Title: Liver proteome of Sprague-Dawley rats fed a standard diet with no, low-dose or high-dose disulfiram

Disulfiram is an approved alcohol-aversion drug that inhibits aldehyde dehydrogenase and has been proposed as an anti-obesity treatment; in this study, however, disulfiram-treated mice showed increased hepatic ALDH2 and GST activity. Adult male Sprague-Dawley rats from an obesity-prone line were kept for 12 weeks on a standard diet, either alone or supplemented with disulfiram at 100 or 200 mg/kg body weight. Livers were then analysed by label-free proteomics.

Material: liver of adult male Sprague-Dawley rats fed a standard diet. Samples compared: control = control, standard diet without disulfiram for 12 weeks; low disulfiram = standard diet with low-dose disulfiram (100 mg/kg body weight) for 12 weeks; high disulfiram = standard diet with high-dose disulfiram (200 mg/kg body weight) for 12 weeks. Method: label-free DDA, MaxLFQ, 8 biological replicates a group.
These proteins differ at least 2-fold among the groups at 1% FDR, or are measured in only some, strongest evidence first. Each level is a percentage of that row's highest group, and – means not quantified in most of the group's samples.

{"symbol": "Mt2", "accession": "P04355", "name": "Metallothionein-2", "control": 2, "low disulfiram": 34, "high disulfiram": 100}
{"symbol": "Mt1", "accession": "P02803", "name": "Metallothionein-1", "control": 1, "low disulfiram": 12, "high disulfiram": 100}
{"symbol": "Gsta5", "accession": "P46418", "name": "Glutathione S-transferase alpha-5", "control": 6, "low disulfiram": 63, "high disulfiram": 100}
{"symbol": "Acat1", "accession": "P17764", "name": "Acetyl-CoA acetyltransferase, mitochondrial", "control": 100, "low disulfiram": 41, "high disulfiram": 30}
{"symbol": "Ugt1a1", "accession": "Q6T5E9", "name": "", "control": 21, "low disulfiram": 75, "high disulfiram": 100}
{"symbol": "Cyp2b1", "accession": "P00176", "name": "Cytochrome P450 2B1", "control": 13, "low disulfiram": 78, "high disulfiram": 100}
{"symbol": "Akr7a3", "accession": "P38918", "name": "Aldo-keto reductase family 7 member A3", "control": 18, "low disulfiram": 60, "high disulfiram": 100}
{"symbol": "Gsta2", "accession": "P04903", "name": "Glutathione S-transferase alpha-2", "control": 33, "low disulfiram": 69, "high disulfiram": 100}
{"symbol": "Ces2h", "accession": "Q32Q55", "name": "Carboxylic ester hydrolase", "control": 40, "low disulfiram": 79, "high disulfiram": 100}
{"symbol": "Hadha", "accession": "Q64428", "name": "Trifunctional enzyme subunit alpha, mitochondrial", "control": 100, "low disulfiram": 56, "high disulfiram": 43}
{"symbol": "Hadhb", "accession": "Q60587", "name": "Trifunctional enzyme subunit beta, mitochondrial", "control": 100, "low disulfiram": 57, "high disulfiram": 44}
{"symbol": "Gusb", "accession": "P06760", "name": "Beta-glucuronidase", "control": 100, "low disulfiram": 48, "high disulfiram": 45}
{"symbol": "Ugt2b1", "accession": "P09875", "name": "UDP-glucuronosyltransferase 2B1", "control": 24, "low disulfiram": 81, "high disulfiram": 100}
{"symbol": "Fmo5", "accession": "Q8K4C0", "name": "Flavin-containing monooxygenase 5", "control": 100, "low disulfiram": 61, "high disulfiram": 45}
{"symbol": "Ugt1a1", "accession": "Q6T5E8", "name": "", "control": 27, "low disulfiram": 79, "high disulfiram": 100}
{"symbol": "Cryl1", "accession": "Q811X6", "name": "Lambda-crystallin homolog", "control": 27, "low disulfiram": 78, "high disulfiram": 100}
{"symbol": "Cyp3a2", "accession": "P05183", "name": "Cytochrome P450 3A2", "control": 100, "low disulfiram": 40, "high disulfiram": 35}
{"symbol": "Ephx1", "accession": "P07687", "name": "Epoxide hydrolase 1", "control": 40, "low disulfiram": 74, "high disulfiram": 100}
{"symbol": "Steap3", "accession": "Q5RKL5", "name": "Metalloreductase STEAP3", "control": 100, "low disulfiram": 52, "high disulfiram": 48}
{"symbol": "Pir", "accession": "Q5M827", "name": "Pirin", "control": 38, "low disulfiram": 82, "high disulfiram": 100}
{"symbol": "Phf11", "accession": "Q5I0E2", "name": "PHD finger protein 11", "control": 100, "low disulfiram": 31, "high disulfiram": 40}
{"symbol": "Acnat2", "accession": "Q5FVR5", "name": "Acyl-coenzyme A amino acid N-acyltransferase 2", "control": 100, "low disulfiram": 51, "high disulfiram": 38}
{"symbol": "Aadac", "accession": "Q9QZH8", "name": "Arylacetamide deacetylase", "control": 100, "low disulfiram": 67, "high disulfiram": 45}
{"symbol": "Cyp2c12", "accession": "P11510", "name": "Cytochrome P450 2C12, female-specific", "control": 41, "low disulfiram": 81, "high disulfiram": 100}
{"symbol": "Akr1b8", "accession": "G3V786", "name": "", "control": 40, "low disulfiram": 60, "high disulfiram": 100}
{"symbol": "Csad", "accession": "Q64611", "name": "Cysteine sulfinic acid decarboxylase", "control": 41, "low disulfiram": 41, "high disulfiram": 100}
{"symbol": "Rup2l1", "accession": "M0R7P3", "name": "Urinary protein 2", "control": 100, "low disulfiram": 64, "high disulfiram": 46}
{"symbol": "Abcc3", "accession": "O88563", "name": "ATP-binding cassette sub-family C member 3", "control": "–", "low disulfiram": 38, "high disulfiram": 100}
{"symbol": "Ces2a", "accession": "Q8K3R0", "name": "Pyrethroid hydrolase Ces2a", "control": 43, "low disulfiram": 67, "high disulfiram": 100}
{"symbol": "Aldh1a1", "accession": "P51647", "name": "Aldehyde dehydrogenase 1A1", "control": 40, "low disulfiram": 71, "high disulfiram": 100}
{"symbol": "Sult1c2a", "accession": "Q9WUW9", "name": "Sulfotransferase 1C2A", "control": 100, "low disulfiram": 46, "high disulfiram": 58}

Drug-metabolising enzymes such as Gsta5, Cyp2b1, Ugt1a1, Ugt2b1, Ephx1 and Akr7a3 rise with dose, consistent with a xenobiotic response. The mitochondrial β-oxidation enzymes Acat1, Hadha and Hadhb, along with Cyp3a2, are highest in untreated livers. Metallothioneins 1 and 2 rise most steeply, and Cyp2c12, normally described as female-specific in rat liver, also increases in these males.